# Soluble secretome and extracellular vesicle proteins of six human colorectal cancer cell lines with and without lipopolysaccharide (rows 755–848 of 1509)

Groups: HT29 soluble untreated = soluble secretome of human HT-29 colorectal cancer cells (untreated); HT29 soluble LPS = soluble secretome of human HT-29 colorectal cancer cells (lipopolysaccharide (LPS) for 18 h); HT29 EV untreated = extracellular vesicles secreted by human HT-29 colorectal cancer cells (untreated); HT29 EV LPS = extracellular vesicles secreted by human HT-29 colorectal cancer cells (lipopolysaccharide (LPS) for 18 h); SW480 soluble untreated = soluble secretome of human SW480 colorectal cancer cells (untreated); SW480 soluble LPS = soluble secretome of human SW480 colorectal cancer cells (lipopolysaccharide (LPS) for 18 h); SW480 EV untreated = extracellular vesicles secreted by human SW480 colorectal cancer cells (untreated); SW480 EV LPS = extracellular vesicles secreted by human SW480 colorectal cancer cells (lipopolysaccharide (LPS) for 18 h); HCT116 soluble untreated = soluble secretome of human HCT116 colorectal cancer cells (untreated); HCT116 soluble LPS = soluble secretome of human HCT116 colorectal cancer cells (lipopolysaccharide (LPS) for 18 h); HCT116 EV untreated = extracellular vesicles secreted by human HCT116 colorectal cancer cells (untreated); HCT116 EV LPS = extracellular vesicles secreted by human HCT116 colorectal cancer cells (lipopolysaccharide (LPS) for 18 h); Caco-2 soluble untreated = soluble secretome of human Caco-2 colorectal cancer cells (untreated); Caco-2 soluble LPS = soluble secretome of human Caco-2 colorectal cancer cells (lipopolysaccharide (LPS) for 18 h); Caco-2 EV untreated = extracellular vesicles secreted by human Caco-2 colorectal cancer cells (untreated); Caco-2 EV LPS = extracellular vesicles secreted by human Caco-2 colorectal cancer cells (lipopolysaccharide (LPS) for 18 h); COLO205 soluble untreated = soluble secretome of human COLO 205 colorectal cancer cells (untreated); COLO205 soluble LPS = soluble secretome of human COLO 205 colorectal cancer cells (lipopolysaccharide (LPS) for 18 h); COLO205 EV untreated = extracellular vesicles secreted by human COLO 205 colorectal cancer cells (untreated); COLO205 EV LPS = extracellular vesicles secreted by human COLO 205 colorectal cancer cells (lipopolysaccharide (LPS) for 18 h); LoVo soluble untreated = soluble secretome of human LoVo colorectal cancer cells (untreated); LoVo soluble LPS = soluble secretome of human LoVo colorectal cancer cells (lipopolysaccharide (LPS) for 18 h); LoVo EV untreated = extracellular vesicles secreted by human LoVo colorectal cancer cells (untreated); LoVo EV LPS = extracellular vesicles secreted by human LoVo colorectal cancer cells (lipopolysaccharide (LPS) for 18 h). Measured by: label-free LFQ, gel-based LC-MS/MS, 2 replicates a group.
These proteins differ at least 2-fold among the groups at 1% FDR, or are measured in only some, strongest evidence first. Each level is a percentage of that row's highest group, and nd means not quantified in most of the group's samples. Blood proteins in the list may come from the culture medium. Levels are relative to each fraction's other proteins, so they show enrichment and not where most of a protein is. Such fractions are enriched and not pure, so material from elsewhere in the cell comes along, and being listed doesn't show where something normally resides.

Gene,Accession,Description,HT29 soluble untreated,HT29 soluble LPS,HT29 EV untreated,HT29 EV LPS,SW480 soluble untreated,SW480 soluble LPS,SW480 EV untreated,SW480 EV LPS,HCT116 soluble untreated,HCT116 soluble LPS,HCT116 EV untreated,HCT116 EV LPS,Caco-2 soluble untreated,Caco-2 soluble LPS,Caco-2 EV untreated,Caco-2 EV LPS,COLO205 soluble untreated,COLO205 soluble LPS,COLO205 EV untreated,COLO205 EV LPS,LoVo soluble untreated,LoVo soluble LPS,LoVo EV untreated,LoVo EV LPS
KIF5B/KIF5A,P33176,Kinesin-1 heavy chain,19,21,39,45,16,18,48,42,30,27,82,72,30,27,100,93,17,19,61,75,28,28,77,96
CDC42/RHOJ/RHOQ,P60953,Cell division control protein 42 homolog,11,13,57,71,9,12,35,23,13,14,32,36,23,16,82,80,28,20,50,44,19,21,49,100
PSMA4,P25789,Proteasome subunit alpha type-4,92,95,38,23,70,75,19,7,88,70,34,23,56,51,nd,nd,78,99,13,11,94,100,20,18
PTPRS,Q13332,Receptor-type tyrosine-protein phosphatase S,nd,nd,nd,nd,100,75,nd,7,45,48,nd,nd,4,nd,nd,nd,nd,nd,nd,nd,nd,nd,nd,nd
S100P,P25815,Protein S100-P,44,47,43,46,nd,nd,nd,nd,nd,nd,nd,nd,9,8,nd,nd,19,27,8,16,100,79,52,46
NRP2,O60462,Neuropilin-2,nd,nd,nd,nd,83,69,nd,nd,nd,nd,nd,nd,100,79,nd,nd,7,5,nd,nd,6,nd,nd,nd
RNPEP,Q9H4A4,Aminopeptidase B,100,77,65,41,19,20,10,15,46,44,8,8,49,33,14,25,79,63,46,20,98,89,55,37
SYNCRIP,O60506,Heterogeneous nuclear ribonucleoprotein Q,56,73,37,21,92,78,40,37,66,67,22,19,91,79,13,23,81,63,45,32,98,100,51,45
DBI,P07108,Acyl-CoA-binding protein,56,33,32,23,35,26,nd,nd,19,17,nd,nd,67,100,37,20,39,71,11,nd,68,42,13,2
RRAS2,P62070,Ras-related protein R-Ras2,5,4,86,100,7,7,33,44,nd,5,31,29,nd,nd,37,26,nd,nd,17,6,nd,nd,50,59
CIB1,Q99828,Calcium and integrin-binding protein 1,8,13,57,89,4,nd,11,8,nd,2,31,24,nd,nd,15,nd,nd,nd,23,15,9,7,100,37
LRRC59,Q96AG4,Leucine-rich repeat-containing protein 59,30,24,11,5,32,28,9,7,100,61,17,33,52,38,15,25,17,26,5,4,38,34,8,17
PSMB6,P28072,Proteasome subunit beta type-6,53,49,16,15,72,81,14,21,74,70,21,21,73,53,14,nd,100,94,3,10,60,69,18,6
ABCB6,Q9NP58,ATP-binding cassette sub-family B member 6,nd,nd,nd,nd,nd,nd,nd,nd,nd,nd,nd,nd,nd,nd,100,69,nd,nd,4,nd,nd,nd,nd,nd
NLN,Q9BYT8,"Neurolysin, mitochondrial",84,70,31,21,67,69,nd,44,100,91,12,15,14,9,nd,nd,67,53,13,nd,64,74,40,26
DSC2,Q02487,Desmocollin-2,72,66,19,6,nd,nd,nd,nd,48,56,nd,10,41,33,nd,nd,100,88,8,6,77,65,35,33
NARS1,O43776,"Asparagine--tRNA ligase, cytoplasmic",39,50,26,31,19,21,7,10,94,86,34,30,21,28,12,8,57,42,33,15,87,100,70,63
PDCD5,O14737,Programmed cell death protein 5,31,16,13,16,73,67,6,27,26,28,nd,13,100,65,nd,21,48,46,nd,nd,36,34,nd,9
RARRES1,P49788,Retinoic acid receptor responder protein 1,40,39,11,13,nd,nd,nd,nd,nd,nd,nd,nd,16,15,nd,nd,7,13,nd,nd,95,100,34,23
PREP,P48147,Prolyl endopeptidase,33,34,23,12,20,26,7,16,100,87,7,8,70,48,11,8,95,51,24,19,60,53,19,8
PSMC1,P62191,26S proteasome regulatory subunit 4,21,22,47,46,53,40,95,100,28,29,61,76,41,45,64,75,10,17,49,51,16,18,59,64
GOLIM4,O00461,Golgi integral membrane protein 4,nd,5,nd,52,nd,nd,21,nd,nd,nd,14,12,14,10,68,100,6,9,21,25,nd,nd,nd,nd
RBBP7,Q16576,Histone-binding protein RBBP7,57,49,17,26,100,96,52,53,76,80,23,32,53,54,nd,8,55,87,36,8,55,66,18,9
IGFBP4,P22692,Insulin-like growth factor-binding protein 4,100,83,13,14,54,62,7,6,nd,nd,nd,nd,12,17,nd,nd,40,47,4,6,26,30,6,1
UROD,P06132,Uroporphyrinogen decarboxylase,43,32,nd,13,44,63,nd,nd,61,55,15,9,33,15,nd,nd,37,33,nd,nd,69,100,22,18
UBA2,Q9UBT2,SUMO-activating enzyme subunit 2,60,65,49,32,100,84,46,43,29,25,17,21,33,43,nd,nd,80,65,55,46,15,16,12,nd
ISM2,Q6H9L7,Isthmin-2,nd,nd,nd,nd,100,76,6,14,nd,nd,nd,nd,nd,nd,nd,nd,nd,nd,nd,nd,8,9,nd,nd
HIBCH,Q6NVY1,"3-hydroxyisobutyryl-CoA hydrolase, mitochondrial",28,17,nd,nd,16,13,nd,nd,7,6,nd,nd,22,8,nd,nd,39,30,nd,nd,92,100,nd,nd
PCOLCE2,Q9UKZ9,Procollagen C-endopeptidase enhancer 2,9,nd,nd,nd,89,100,32,41,24,30,17,13,nd,nd,nd,nd,23,33,6,6,46,60,29,34
MIF,P14174,Macrophage migration inhibitory factor,50,43,23,22,66,51,4,12,67,75,13,26,28,81,5,11,77,100,4,7,74,34,6,8
TAOK1,Q7L7X3,Serine/threonine-protein kinase TAO1,nd,nd,25,35,nd,nd,38,50,nd,nd,35,25,nd,7,100,66,nd,8,58,58,nd,nd,9,14
PLCD3,Q8N3E9,"1-phosphatidylinositol 4,5-bisphosphate phosphodiesterase delta-3",nd,nd,24,34,nd,nd,100,48,nd,nd,20,25,nd,nd,19,11,nd,nd,39,43,nd,nd,4,5
FDPS,P14324,Farnesyl pyrophosphate synthase,46,43,22,16,53,48,27,18,42,47,23,18,45,32,22,15,29,35,13,12,100,96,38,33
SAE1,Q9UBE0,SUMO-activating enzyme subunit 1,55,55,16,10,64,54,15,35,21,20,22,10,55,55,nd,nd,100,86,48,27,18,9,nd,13
TSKU,Q8WUA8,Tsukushi,31,33,21,33,13,11,nd,nd,4,nd,nd,nd,43,34,nd,nd,73,57,100,57,19,27,36,45
FLRT3/FLRT1,Q9NZU0,Leucine-rich repeat transmembrane protein FLRT3,31,15,3,nd,nd,nd,nd,nd,nd,nd,nd,nd,80,66,nd,27,100,68,9,10,3,nd,nd,nd
STAM,Q92783,Signal transducing adapter molecule 1,12,8,14,17,8,9,15,25,11,11,55,34,19,22,100,54,12,15,13,6,14,13,19,26
HNRNPL,P14866,Heterogeneous nuclear ribonucleoprotein L,57,68,49,48,79,77,51,71,63,54,45,42,96,100,9,25,70,61,82,91,68,73,91,94
PRKAR1A,P10644,cAMP-dependent protein kinase type I-alpha regulatory subunit,6,7,17,nd,12,18,35,6,89,79,50,76,25,17,58,28,nd,nd,11,nd,7,12,73,100
HRAS,P01112,GTPase HRas,9,nd,100,84,10,11,22,34,3,6,nd,22,nd,nd,nd,nd,nd,nd,nd,nd,6,nd,54,39
UBE2N,P61088,Ubiquitin-conjugating enzyme E2 N,76,63,33,45,57,58,7,nd,66,73,19,29,66,77,20,17,83,100,8,24,99,45,26,21
TSN,Q15631,Translin,69,57,19,7,100,100,3,19,95,70,nd,33,79,97,nd,3,93,92,nd,4,64,47,nd,nd
FLNB,O75369,Filamin-B,62,55,43,63,52,50,49,40,26,24,16,14,62,60,62,48,30,27,49,55,100,96,84,82
RIDA,P52758,2-iminobutanoate/2-iminopropanoate deaminase,15,12,nd,nd,12,17,nd,nd,35,28,nd,nd,100,62,nd,nd,38,46,nd,nd,73,80,nd,9
CTBP1,Q13363,C-terminal-binding protein 1,23,26,37,49,15,15,36,28,13,12,52,94,23,22,100,68,24,22,41,50,17,18,30,32
GALNT6,Q8NCL4,Polypeptide N-acetylgalactosaminyltransferase 6,7,7,7,nd,90,100,18,37,10,11,nd,nd,65,62,nd,nd,17,18,nd,nd,12,13,7,12
MCM3,P25205,DNA replication licensing factor MCM3,22,26,37,48,46,42,96,72,29,29,100,85,25,51,65,98,23,18,98,87,9,24,5,16
TM9SF2,Q99805,Transmembrane 9 superfamily member 2,4,nd,18,38,nd,12,24,24,nd,nd,24,27,nd,nd,100,91,16,nd,34,21,nd,nd,38,55
ELAVL1/ELAVL2/ELAVL4,Q15717,ELAV-like protein 1,36,39,16,16,35,39,8,17,61,44,14,37,95,100,22,14,56,58,22,21,37,23,15,13
SORD,Q00796,Sorbitol dehydrogenase,84,81,59,64,41,43,38,28,56,58,36,39,47,28,17,7,82,77,100,58,57,62,49,52
YARS1,P54577,"Tyrosine--tRNA ligase, cytoplasmic",35,45,67,78,38,42,72,73,50,37,47,38,25,18,10,6,78,48,100,82,39,42,61,88
POTEE/POTEKP,Q6S8J3,POTE ankyrin domain family member E,12,18,100,94,18,25,99,52,18,18,30,43,21,20,49,60,9,11,53,36,12,10,nd,nd
H2AC14/H2AC12/H2AC18/…,Q99878,Histone H2A type 1-J,3,2,23,11,14,11,3,18,8,7,34,31,23,31,20,22,18,19,100,64,3,3,8,6
ABCE1,P61221,ATP-binding cassette sub-family E member 1,4,5,39,42,21,25,65,70,15,16,36,25,15,16,45,36,13,9,94,78,9,13,100,91
PTPRF,P10586,Receptor-type tyrosine-protein phosphatase F,68,52,15,21,22,29,7,5,62,62,28,18,51,44,10,11,99,100,31,18,11,13,7,11
LSR,Q86X29,Lipolysis-stimulated lipoprotein receptor,31,30,38,50,16,19,51,58,36,37,31,24,26,27,100,69,34,52,58,78,8,12,26,29
LACTB2,Q53H82,Endoribonuclease LACTB2,100,97,27,28,14,10,nd,nd,31,28,12,nd,47,42,6,nd,47,41,17,10,53,52,21,9
RPS25,P62851,Small ribosomal subunit protein eS25,5,43,23,39,15,83,5,18,10,69,42,56,5,59,8,12,7,100,31,22,7,19,21,7
SEMA3C,Q99985,Semaphorin-3C,52,57,15,6,nd,nd,nd,nd,27,24,3,4,5,8,nd,nd,100,90,27,19,14,3,5,2
CPSF6,Q16630,Cleavage and polyadenylation specificity factor subunit 6,29,37,12,7,35,27,9,18,48,50,nd,nd,80,100,nd,nd,58,62,7,nd,65,61,29,30
BCAP31,P51572,B-cell receptor-associated protein 31,8,11,38,85,nd,nd,nd,10,nd,3,38,12,nd,12,73,75,nd,12,100,nd,11,11,42,52
DCBLD2,Q96PD2,"Discoidin, CUB and LCCL domain-containing protein 2",35,32,15,13,nd,4,nd,nd,85,100,27,26,7,13,nd,nd,31,12,nd,18,nd,nd,nd,nd
CEACAM6,P40199,Cell adhesion molecule CEACAM6,nd,nd,4,9,nd,nd,nd,nd,nd,nd,nd,nd,15,13,100,75,nd,nd,nd,nd,29,29,31,30
RPRD1B,Q9NQG5,Regulation of nuclear pre-mRNA domain-containing protein 1B,54,37,8,nd,49,52,10,33,32,30,nd,7,78,100,nd,nd,63,40,nd,14,38,43,17,14
PKM/PKLR,P14618,Pyruvate kinase PKM,58,59,72,73,56,61,49,44,44,43,38,35,15,13,15,15,42,31,52,41,60,68,100,96
DDX5,P17844,Probable ATP-dependent RNA helicase DDX5,23,26,42,54,27,22,69,69,20,29,70,69,14,20,54,82,25,29,79,85,37,33,65,100
ARCN1,P48444,Coatomer subunit delta,56,54,20,19,39,36,17,14,45,53,20,23,100,82,31,23,33,36,13,15,43,35,14,16
HSP90AB2P,Q58FF8,Putative heat shock protein HSP 90-beta 2,7,15,13,8,28,25,17,11,91,100,35,32,18,27,nd,6,48,18,5,6,12,17,nd,nd
DNASE2,O00115,Deoxyribonuclease-2-alpha,47,48,25,nd,49,47,8,nd,11,13,nd,nd,nd,nd,nd,nd,61,100,nd,nd,64,64,13,nd
FASN,P49327,Fatty acid synthase,25,25,30,44,19,19,44,34,37,36,89,79,17,15,49,41,19,17,46,45,32,31,86,100
DLD,P09622,"Dihydrolipoyl dehydrogenase, mitochondrial",19,23,12,nd,34,28,11,8,27,22,nd,nd,39,45,nd,nd,19,33,6,nd,97,100,22,15
B3GAT3/B3GAT2,O94766,Galactosylgalactosylxylosylprotein 3-beta-glucuronosyltransferase 3,37,24,7,18,20,22,11,nd,38,40,18,16,17,24,nd,nd,100,100,26,28,9,11,14,nd
RGS10,O43665,Regulator of G-protein signaling 10,nd,nd,nd,nd,11,nd,nd,nd,100,84,nd,18,nd,nd,nd,nd,9,13,nd,nd,5,nd,nd,nd
SNRPD3,P62318,Small nuclear ribonucleoprotein Sm D3,71,61,24,35,75,60,nd,31,95,100,36,39,69,75,19,9,76,94,65,36,77,56,8,4
PFKL,P17858,"ATP-dependent 6-phosphofructokinase, liver type",23,17,48,71,nd,nd,71,50,11,15,78,56,31,24,69,86,nd,nd,66,100,17,17,59,85
TUBB2B,Q9BVA1,Tubulin beta-2B chain,nd,nd,22,9,56,44,89,100,6,7,15,18,31,22,41,29,nd,nd,nd,nd,nd,nd,nd,nd
CACHD1,Q5VU97,VWFA and cache domain-containing protein 1,nd,nd,nd,nd,100,100,nd,nd,11,6,nd,nd,nd,nd,nd,nd,nd,nd,nd,nd,8,8,4,nd
BAG2,O95816,BAG family molecular chaperone regulator 2,25,28,36,38,19,18,6,6,52,30,100,78,17,14,nd,27,35,29,5,49,23,19,34,23
GMPS,P49915,GMP synthase [glutamine-hydrolyzing],37,39,47,58,80,78,100,88,76,59,65,56,24,34,11,15,41,29,29,25,16,17,46,46
EPHA4,P54764,Ephrin type-A receptor 4,4,nd,58,nd,99,100,77,95,nd,nd,nd,nd,nd,nd,nd,nd,nd,nd,nd,nd,40,44,20,14
IFNGR1,P15260,Interferon gamma receptor 1,nd,nd,nd,5,nd,nd,nd,nd,nd,nd,nd,nd,nd,nd,100,92,nd,nd,6,4,nd,nd,12,22
SNTB2,Q13425,Beta-2-syntrophin,nd,nd,27,23,nd,nd,45,37,nd,nd,74,100,nd,nd,7,21,nd,nd,5,6,nd,nd,nd,nd
ROCK1,Q13464,Rho-associated protein kinase 1,8,7,22,23,12,10,15,14,12,10,29,29,12,8,94,100,nd,11,23,nd,10,10,nd,nd
ALDOC,P09972,Fructose-bisphosphate aldolase C,77,65,24,24,34,33,15,18,88,100,20,25,50,33,28,15,79,73,29,28,60,51,11,11
TTYH3,Q9C0H2,Protein tweety homolog 3,4,5,33,53,nd,nd,17,25,nd,nd,19,18,nd,nd,24,33,7,5,68,100,nd,nd,14,14
C4BPA,P04003,C4b-binding protein alpha chain,nd,nd,nd,nd,nd,nd,nd,nd,nd,nd,nd,nd,100,42,nd,3,nd,nd,nd,nd,nd,nd,nd,nd
SMPDL3A,Q92484,Cyclic GMP-AMP phosphodiesterase SMPDL3A,nd,9,nd,nd,nd,nd,nd,nd,nd,nd,nd,nd,88,100,nd,nd,16,8,nd,nd,40,41,21,nd
ALDOA,P04075,Fructose-bisphosphate aldolase A,92,83,34,31,60,60,35,35,74,79,26,26,55,45,22,16,57,55,26,26,100,84,25,26
ALDH7A1,P49419,Alpha-aminoadipic semialdehyde dehydrogenase,16,nd,18,32,nd,22,24,31,18,19,nd,9,77,47,66,69,10,15,19,19,57,75,99,100
GDA,Q9Y2T3,Guanine deaminase,94,80,69,13,nd,nd,nd,nd,57,63,9,nd,19,14,35,5,51,64,14,11,73,100,14,13
EPPK1,P58107,Epiplakin,38,46,31,100,nd,nd,nd,nd,nd,14,nd,nd,9,3,22,11,18,11,92,69,3,nd,nd,nd
STX7,O15400,Syntaxin-7,18,14,21,23,10,7,18,32,10,10,24,19,14,13,100,95,18,13,29,41,9,14,60,38
H2BC19P/H2BC20P,Q6DRA6,Putative histone H2B type 2-D,nd,nd,100,62,13,nd,nd,nd,2,nd,nd,nd,nd,8,nd,nd,nd,nd,nd,nd,nd,nd,nd,nd
RAB8A,P61006,Ras-related protein Rab-8A,11,10,100,99,19,18,28,53,17,16,69,65,23,20,59,73,17,15,nd,14,9,nd,66,100